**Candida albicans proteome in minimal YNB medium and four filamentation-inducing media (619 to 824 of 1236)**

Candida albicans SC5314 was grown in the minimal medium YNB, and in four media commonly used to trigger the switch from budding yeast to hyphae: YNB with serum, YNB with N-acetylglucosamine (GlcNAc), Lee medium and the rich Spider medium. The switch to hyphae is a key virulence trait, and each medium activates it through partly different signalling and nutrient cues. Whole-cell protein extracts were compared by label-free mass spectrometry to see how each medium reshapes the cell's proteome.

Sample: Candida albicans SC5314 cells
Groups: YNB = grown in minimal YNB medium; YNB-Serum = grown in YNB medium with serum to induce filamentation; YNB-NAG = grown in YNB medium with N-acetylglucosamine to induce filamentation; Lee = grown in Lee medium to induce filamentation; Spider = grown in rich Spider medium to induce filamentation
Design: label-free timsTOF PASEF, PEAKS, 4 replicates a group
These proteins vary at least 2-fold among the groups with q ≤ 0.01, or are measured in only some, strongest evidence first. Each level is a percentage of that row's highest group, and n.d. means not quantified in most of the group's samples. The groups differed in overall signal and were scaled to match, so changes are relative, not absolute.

| Gene | Protein name | YNB | YNB-Serum | YNB-NAG | Lee | Spider |
| --- | --- | --- | --- | --- | --- | --- |
| SUI1 | Translation initiation factor eIF1 | 24 | 100 | 21 | 37 | 23 |
| orf19.10298 | Monothiol glutaredoxin | 27 | 100 | 83 | 20 | 27 |
| MRPL37 | Mitochondrial 54S ribosomal protein YmL37 | 69 | 21 | 50 | 36 | 100 |
| orf19.4149.1 | Small ribosomal subunit protein uS17 | 100 | 22 | 77 | 69 | 99 |
| EFB1 | Translation elongation factor 1 subunit beta | 65 | 24 | 94 | 83 | 100 |
| RAM2 | Bifunctional protein farnesyltransferase/protein geranylgeranyltransferase | 23 | 100 | 18 | 18 | 20 |
| orf19.13683 | Aldedh domain-containing protein | 100 | 28 | 45 | 38 | 74 |
| FKH2 | Fork-head transcriptional regulator 2 | 38 | 49 | 15 | 22 | 100 |
| orf19.13486 | Alpha/beta hydrolase | 41 | 100 | 52 | 35 | 29 |
| SKI2 | SKI complex RNA helicase subunit | 73 | 22 | 67 | 61 | 100 |
| SAP5 | Secreted aspartic protease 5 | 20 | 81 | 38 | 100 | 46 |
| orf19.10859 | Protein YOP1 | 19 | n.d. | 21 | 100 | 51 |
| CSP37 | Csp37p | 92 | 76 | 44 | 100 | 25 |
| orf19.5597.1 | ATP synthase subunit epsilon, mitochondrial | 50 | 100 | 65 | 93 | 20 |
| orf19.14122 | ClpP/crotonase | 56 | 18 | 72 | 40 | 100 |
| NOP13 | Nop13p | 100 | 51 | 47 | 20 | 78 |
| FRP2 | ferric-chelate reductase (NADPH) | 26 | 43 | 24 | 100 | 50 |
| PPX1 | Exopolyphosphatase | 37 | 100 | 40 | 60 | 23 |
| RPS7A | Small ribosomal subunit protein eS7 | 100 | 25 | 87 | 51 | 92 |
| orf19.9108 | Uncharacterized protein | 29 | 63 | 16 | 100 | 63 |
| RLP24 | Ribosome biogenesis protein RLP24 | 30 | 14 | 60 | 28 | 100 |
| ERV46 | Endoplasmic reticulum-Golgi intermediate compartment protein | 32 | 25 | 37 | 100 | 89 |
| PEX11 | Pex11p | 58 | 22 | 42 | 100 | 93 |
| DBP7 | ATP-dependent RNA helicase DBP7 | 47 | 23 | 25 | 33 | 100 |
| TLO11 | Tlo11p | 13 | 100 | 62 | 52 | 31 |
| SAH1 | Adenosylhomocysteinase | 100 | 76 | 72 | 52 | 30 |
| TBF1 | Transcription factor TBF1 | 56 | 18 | 54 | 64 | 100 |
| orf19.11460 | Ribosome-interacting GTPase 2 | 64 | 24 | 61 | 66 | 100 |
| orf19.9351 | PI31_Prot_C domain-containing protein | 42 | 100 | 33 | 45 | 22 |
| orf19.11968 | rRNA-processing protein EBP2 | 47 | 22 | 45 | 25 | 100 |
| orf19.9944 | GTP-binding protein | 66 | 23 | 71 | 100 | 100 |
| ACS2 | Acetyl-coenzyme A synthetase 2 | 100 | 29 | 100 | 66 | 70 |
| ARP7 | Actin | 90 | 24 | 68 | 100 | 81 |
| SNF4 | AMP-activated serine/threonine-protein kinase regulatory subunit | 72 | 22 | 100 | 66 | 72 |
| IFG3 | Ifg3p | 23 | 39 | 24 | 100 | 27 |
| RPL8B | Large ribosomal subunit protein eL8B | 100 | 26 | 83 | 64 | 91 |
| RPC82 | DNA-directed RNA polymerase III subunit RPC3 | 100 | 23 | 64 | 31 | 77 |
| DOS2 | Dos2p | 18 | 100 | 40 | 36 | 24 |
| ZRC1 | Zn(2+) transporter | 41 | 22 | 26 | 96 | 100 |
| orf19.10802 | Peptide-methionine (R)-S-oxide reductase | 42 | 53 | 100 | 28 | 15 |
| orf19.11414 | RRM domain-containing protein | 40 | 30 | 34 | 100 | 24 |
| GRX3 | Monothiol glutaredoxin | 34 | 100 | 42 | 25 | 32 |
| PRS5 | ribose-phosphate diphosphokinase | 80 | 27 | 71 | 48 | 100 |
| orf19.14108 | Aldo-keto reductase superfamily protein | 64 | 100 | 37 | 90 | 22 |
| RPT6 | Proteasome regulatory particle base subunit | 100 | 22 | 85 | 67 | 49 |
| TPM2 | Tropomyosin | 22 | 100 | 45 | 72 | 29 |
| orf19.7816 | Mitochondrial 37S ribosomal protein MRP51 | 100 | 27 | 72 | 33 | 100 |
| orf19.12963 | NADP-dependent alcohol dehydrogenase | 25 | 100 | 36 | 19 | 33 |
| GLO3 | ADP-ribosylation factor GTPase-activating protein | 21 | 100 | 28 | 46 | 28 |
| EFM5 | Protein-lysine N-methyltransferase EFM5 | 23 | 100 | 23 | 20 | 20 |
| HSP104 | Chaperone ATPase | 71 | 31 | 100 | 100 | 58 |
| PXP2 | Acyl-coenzyme A oxidase | 100 | 27 | 97 | 22 | n.d. |
| CDC3 | Septin | 35 | 93 | 31 | 100 | 65 |
| orf19.11501 | Mitochondrial 37S ribosomal protein RSM7 | 94 | 47 | 97 | 33 | 100 |
| PHM7 | Phm7p | 24 | 36 | 22 | 100 | 39 |
| DBP9 | ATP-dependent RNA helicase DBP9 | 35 | 18 | 49 | 29 | 100 |
| MEX67 | mRNA export factor MEX67 | 63 | 24 | 54 | 20 | 100 |
| AMO2 | Amine oxidase | 100 | 36 | 32 | 41 | 26 |
| orf19.7210 | UPF0103-domain-containing protein | 22 | 42 | 46 | 100 | 30 |
| OPI3 | Phosphatidyl-N-methylethanolamine N-methyltransferase | 100 | 23 | 23 | 85 | 69 |
| SPC3 | Signal peptidase subunit 3 | 22 | 25 | 16 | 100 | 27 |
| ACO2 | Aconitate hydratase, mitochondrial | 100 | 67 | 55 | 29 | 23 |
| AGM1 | Phosphoacetylglucosamine mutase | 22 | 100 | 45 | 31 | 26 |
| orf19.7978 | Succinate-semialdehyde dehydrogenase | 16 | 29 | 67 | 20 | 100 |
| orf19.11343 | Target of rapamycin complex subunit LST8 | 66 | 19 | 38 | 100 | 65 |
| orf19.11696 | Pyridoxal 5'-phosphate synthase | 21 | 100 | 17 | 28 | 18 |
| PRE4 | Proteasome subunit beta | 90 | 22 | 100 | 95 | 44 |
| orf19.6667 | SAP30_Sin3_bdg domain-containing protein | 94 | 20 | 61 | 69 | 100 |
| EXG2 | Glucan 1,3-beta-glucosidase 2 | 25 | 100 | 45 | 76 | 50 |
| orf19.9612 | Allantoicase | 28 | 100 | 31 | 44 | 17 |
| CDC48 | AAA family ATPase | 90 | 30 | 90 | 100 | 74 |
| orf19.9446 | Putative carboxylic ester hydrolase | 100 | 23 | 85 | 58 | 40 |
| CFL1 | Ferric/cupric reductase transmembrane component 1 | 25 | 66 | 20 | 100 | 29 |
| LSP1 | Lipid-binding protein | 36 | 28 | 43 | 70 | 100 |
| orf19.9584 | GFO_IDH_MocA domain-containing protein | 69 | 100 | 69 | 14 | 71 |
| orf19.13821 | GPN-loop GTPase | 24 | 100 | 22 | 21 | 23 |
| RPL44 | Large ribosomal subunit protein eL42 | 100 | 26 | 70 | 41 | 81 |
| RIB5 | Riboflavin synthase | 33 | 100 | 36 | 61 | 29 |
| SCO1 | Cu-binding protein | 20 | 100 | 34 | 43 | 19 |
| orf19.5342.2 | Rick_17kDa_Anti domain-containing protein | 65 | 100 | 47 | 18 | 15 |
| RPS21 | Small ribosomal subunit protein uS5 | 100 | 24 | 72 | 56 | 95 |
| PEX7 | Peroxin-7 | 37 | 100 | 38 | 41 | 20 |
| HEM13 | coproporphyrinogen oxidase | 37 | 100 | 72 | 32 | 24 |
| GLO2 | hydroxyacylglutathione hydrolase | 41 | 100 | 51 | 25 | 20 |
| MRPL27 | Mitochondrial 54S ribosomal protein YmL27 | 90 | 54 | 100 | 26 | 57 |
| RPL32 | Large ribosomal subunit protein eL32 | 87 | 28 | 75 | 51 | 100 |
| STE24 | CAAX prenyl protease | 100 | 15 | 20 | 59 | 42 |
| orf19.13912 | Transcription factor TFIIIC subunit | 58 | 100 | 68 | 33 | 24 |
| orf19.8643 | CYCLIN domain-containing protein | 38 | 100 | 29 | 17 | 53 |
| ECM15 | Ecm15p | 27 | 100 | 19 | 51 | n.d. |
| SAP4 | Secreted aspartic protease 4 | 23 | 100 | 29 | 20 | 25 |
| orf19.9244 | Regulator of phospholipase D SRF1 | 20 | 82 | 34 | 100 | 44 |
| NDT80 | Transcription factor NDT80 | 73 | 23 | 41 | 42 | 100 |
| SDA1 | Protein SDA1 | 69 | 22 | 36 | 26 | 100 |
| orf19.10636 | Methionine aminopeptidase | 100 | 30 | 26 | 28 | 47 |
| orf19.8639 | Fe2OG dioxygenase domain-containing protein | 33 | 100 | 15 | 24 | 64 |
| PCD1 | 8-oxo-dGTP diphosphatase | 100 | 38 | 17 | 62 | 19 |
| orf19.13250 | RRM domain-containing protein | 51 | 23 | 61 | 61 | 100 |
| GPD1 | Glycerol-3-phosphate dehydrogenase | 61 | 38 | 45 | 100 | 27 |
| CMD1 | Calmodulin | 29 | 100 | 68 | 53 | 23 |
| orf19.1082.1 | Cytochrome c oxidase subunit | 22 | 100 | 39 | 20 | 34 |
| orf19.6612 | Probable electron transfer flavoprotein subunit beta | 40 | 100 | 37 | 27 | 23 |
| PRD1 | Metalloendopeptidase | 24 | 100 | 28 | 50 | 36 |
| ACP1 | Acyl carrier protein | 30 | 100 | 51 | 21 | 26 |
| MET6 | 5-methyltetrahydropteroyltriglutamate--homocysteine methyltransferase | 94 | 100 | 83 | 68 | 28 |
| NAT5 | Peptide alpha-N-acetyltransferase subunit | 19 | 100 | 25 | 24 | 20 |
| DBP2 | ATP-dependent RNA helicase DBP2 | 74 | 18 | 43 | 34 | 100 |
| IPK1 | Inositol-pentakisphosphate 2-kinase | 22 | 100 | 39 | 18 | 23 |
| ERP5 | Erp5p | 82 | 24 | 58 | 100 | 90 |
| RPL3 | Large ribosomal subunit protein uL3 | 89 | 28 | 82 | 62 | 100 |
| RPL13 | Large ribosomal subunit protein eL13 | 100 | 24 | 82 | 62 | 86 |
| GRE3 | D-xylose reductase | 24 | 100 | 40 | 29 | 30 |
| CKS1 | Cyclin-dependent kinases regulatory subunit | 23 | 100 | 46 | 34 | 23 |
| POX1-3 | Acyl-coenzyme A oxidase | 69 | 28 | 100 | 70 | 46 |
| orf19.8881 | Uncharacterized protein | 22 | 88 | 62 | 100 | 33 |
| orf19.13195 | Dipeptidyl peptidase 3 | 27 | 100 | 49 | 35 | 27 |
| KEM1 | 5'-3' exoribonuclease 1 | 53 | 30 | 33 | 100 | 40 |
| BDF1 | Bromodomain-containing factor 1 | 98 | 31 | 100 | 71 | 71 |
| GLG2 | glycogenin glucosyltransferase | 22 | 58 | 60 | 100 | 72 |
| RPL18 | Large ribosomal subunit protein eL18 | 100 | 24 | 79 | 54 | 95 |
| MRD1 | Multiple RNA-binding domain-containing protein 1 | 72 | 55 | 53 | 24 | 100 |
| orf19.10814 | Exosome non-catalytic core subunit | 100 | 18 | 73 | 64 | 80 |
| orf19.10050 | Methyltransf_11 domain-containing protein | 29 | 100 | 23 | 21 | 24 |
| SER1 | Phosphoserine aminotransferase | 47 | 100 | 67 | 39 | 27 |
| KRR1 | KRR1 small subunit processome component | 85 | 54 | 81 | 24 | 100 |
| MDN1 | Midasin | 100 | 22 | 62 | 43 | 72 |
| orf19.12039 | SnoaL-like domain-containing protein | 28 | 100 | 66 | 23 | 27 |
| orf19.7263 | Putative Xaa-Pro dipeptidase | 62 | 100 | 42 | 30 | 31 |
| ARO4 | Phospho-2-dehydro-3-deoxyheptonate aldolase, tyrosine-inhibited | 55 | 100 | 53 | 34 | 26 |
| orf19.13695 | TMEM14-domain-containing protein | 36 | 18 | 63 | 91 | 100 |
| orf19.12651 | Ran guanyl-nucleotide exchange factor | 30 | 100 | 17 | 50 | 35 |
| orf19.3774.1 | Ubiquitin-like modifier HUB1 | 24 | 100 | 56 | 17 | 17 |
| UBR1 | E3 ubiquitin-protein ligase | 64 | 22 | 83 | 46 | 100 |
| ALD5 | Aldehyde dehydrogenase (NAD(P)(+)) | 100 | 33 | 69 | 98 | 81 |
| MHR1 | Large ribosomal subunit protein mL67 | 70 | 21 | 77 | 37 | 100 |
| HSP78 | Heat shock protein 78, mitochondrial | 100 | 29 | 81 | 98 | 73 |
| RRD2 | Serine/threonine-protein phosphatase 2A activator 2 | 44 | 100 | 36 | 20 | 38 |
| orf19.9251 | NAD(P)-bd_dom domain-containing protein | 37 | 100 | 36 | 26 | 43 |
| orf19.9996 | Pheromone-regulated membrane protein 10 | 17 | 32 | 25 | 100 | 22 |
| RPS5 | Small ribosomal subunit protein uS7 | 100 | 25 | 71 | 49 | 93 |
| BRO1 | Vacuolar protein-sorting protein BRO1 | 73 | 22 | 50 | 100 | 37 |
| RRP3 | ATP-dependent rRNA helicase RRP3 | 31 | 35 | 41 | 17 | 100 |
| orf19.13625 | Chromatin-binding protein | 100 | 21 | 57 | 45 | 91 |
| MNN23 | Alpha-1,2-mannosyltransferase MNN23 | 100 | 73 | 18 | 51 | 52 |
| MET3 | Sulfate adenylyltransferase | 100 | 53 | 34 | 29 | 50 |
| MGM101 | Mitochondrial genome maintenance protein MGM101 | 97 | 21 | 100 | 57 | 72 |
| TRM8 | tRNA (guanine-N(7)-)-methyltransferase | 57 | 100 | 41 | 27 | 44 |
| HMO1 | Transcriptional regulator HMO1 | 100 | 25 | 48 | 48 | 65 |
| orf19.10857 | DNA-directed RNA polymerase subunit beta | 88 | 29 | 93 | 70 | 100 |
| orf19.4123 | THO complex subunit 2 | 100 | 27 | 45 | 20 | 36 |
| ACP12 | Acyl carrier protein | 31 | 100 | 51 | 31 | 26 |
| THR4 | threonine synthase | 43 | 100 | 59 | 33 | 26 |
| RPS27A | 40S ribosomal protein S27 | 50 | 100 | 62 | 87 | 21 |
| HSV2 | SVP1-like protein 2 | n.d. | n.d. | 22 | 100 | n.d. |
| MIS11 | Trifunctional formate-tetrahydrofolate ligase/methenyltetrahydrofolate cyclohydrolase/methylenetetrahydrofolate dehydrogenase | 100 | 29 | 83 | 72 | 56 |
| GLY1 | low-specificity L-threonine aldolase | 36 | 78 | 30 | 25 | 100 |
| DUG1 | Cys-Gly metallodipeptidase DUG1 | 31 | 100 | 40 | 25 | 30 |
| RPS26A | Small ribosomal subunit protein eS26 | 100 | 21 | 73 | 48 | 73 |
| NOC4 | Ribosome biosynthesis protein | 89 | n.d. | 69 | 21 | 100 |
| RRM3 | ATP-dependent DNA helicase RRM3 | 40 | 100 | 23 | 31 | 52 |
| CDC46 | DNA replication licensing factor MCM5 | 32 | 100 | 33 | 20 | 81 |
| GLT1 | glutamate synthase (NADH) | 99 | 49 | 79 | 32 | 100 |
| CAALFM_C102220CA | NAD(P)H-hydrate epimerase | 41 | 100 | 66 | 36 | 16 |
| LYS12 | Homoisocitrate dehydrogenase | 86 | 100 | 50 | 55 | 29 |
| UTP4 | Utp4p | 29 | 45 | 28 | 31 | 100 |
| orf19.12866 | NEDD8-conjugating protein | 38 | 100 | 47 | 36 | 24 |
| ARC35 | Arp2/3 complex 34 kDa subunit | 74 | 28 | 78 | 100 | 70 |
| RPL35 | Large ribosomal subunit protein uL29 | 100 | 27 | 92 | 52 | 88 |
| PDI1 | protein disulfide-isomerase | 32 | 100 | 43 | 74 | 33 |
| orf19.9002 | Suppressor of lethality of KEX2 GAS1 double null mutant protein 1 | 94 | 41 | 26 | 16 | 100 |
| IFU5 | Ifu5p | 33 | 78 | 100 | 67 | 19 |
| orf19.13382 | ANK_REP_REGION domain-containing protein | 53 | 93 | 100 | 71 | 24 |
| ARA1 | D-arabinose 1-dehydrogenase (NAD(P)(+)) | 77 | 100 | 61 | 50 | 23 |
| RPS3 | Small ribosomal subunit protein uS3 | 100 | 22 | 59 | 47 | 79 |
| YNK1 | Nucleoside diphosphate kinase | 29 | 100 | 32 | 36 | 53 |
| VMA13 | V-type proton ATPase subunit H | 85 | 27 | 86 | 100 | 79 |
| RPL17B | Large ribosomal subunit protein uL22 | 92 | 25 | 64 | 46 | 100 |
| orf19.9200 | Glycosyl hydrolase family 76 | 100 | 38 | 32 | 59 | 19 |
| orf19.9672 | Enoyl reductase (ER) domain-containing protein | 61 | 100 | 73 | 34 | 20 |
| orf19.11404 | Nucleotidase | 51 | 100 | 94 | 44 | 23 |
| orf19.7756 | Tyrosine--tRNA ligase | 60 | 28 | 100 | 40 | 73 |
| orf19.12968 | Outer membrane lipoprotein carrier protein LolA | 39 | 100 | 28 | 34 | 26 |
| ATG18 | Autophagy-related protein 18 | 83 | n.d. | 100 | 48 | 22 |
| orf19.14101 | Putative phosphomutase | 45 | 100 | 92 | 55 | 26 |
| MNN24 | Alpha-1,2-mannosyltransferase MNN24 | 24 | 56 | 38 | 97 | 100 |
| TPS2 | Trehalose-phosphatase | 75 | 31 | 63 | 100 | 41 |
| SHO1 | High osmolarity signaling protein SHO1 | 19 | 100 | 45 | 85 | 44 |
| LYS9 | Saccharopine dehydrogenase (NADP+, L-glutamate-forming) | 90 | 92 | 100 | 90 | 31 |
| orf19.10162 | Mitochondrial 54S ribosomal protein YmL20 | 98 | 17 | 100 | 39 | 72 |
| APE3 | Peptide hydrolase | 66 | 22 | 59 | 100 | 43 |
| YOS9 | Protein OS-9 homolog | 26 | 45 | 33 | 100 | 44 |
| orf19.12754 | Endo/exonuclease/phosphatase domain-containing protein | 37 | n.d. | 26 | 100 | 32 |
| RFX2 | RFX-like DNA-binding protein RFX2 | 24 | 27 | 38 | 100 | 80 |
| MIA40 | Mitochondrial intermembrane space import and assembly protein 40 | 22 | 100 | 74 | 38 | 20 |
| orf19.6917 | DNL-type domain-containing protein | 20 | 100 | 42 | 23 | 28 |
| orf19.7488 | SnoRNA-binding rRNA-processing protein | 45 | 45 | 41 | 25 | 100 |
| orf19.12987 | RNA-binding protein | 50 | 18 | 59 | 35 | 100 |
| orf19.10056 | Mitochondrial 37S ribosomal protein MRPS28 | 100 | 42 | 85 | 30 | 94 |
| AIM36 | Altered inheritance of mitochondria protein 36, mitochondrial | 24 | 100 | 43 | 33 | 22 |
| RVB2 | RuvB-like helicase 2 | 79 | 29 | 69 | 72 | 100 |
| RPL37B | Large ribosomal subunit protein eL37 | 100 | 23 | 82 | 59 | 82 |
| CRM1 | Exportin | 84 | 32 | 87 | 68 | 100 |
| orf19.14034 | RNA polymerase II subunit A C-terminal domain phosphatase | 77 | 100 | 40 | 54 | 20 |
| orf19.12007 | Metal-dependent protein hydrolase | 43 | 100 | 51 | 25 | 36 |
| ARO1 | Pentafunctional AROM polypeptide | 100 | 29 | 70 | 68 | 53 |
| CDC73 | Cdc73p | 95 | 30 | 68 | 63 | 100 |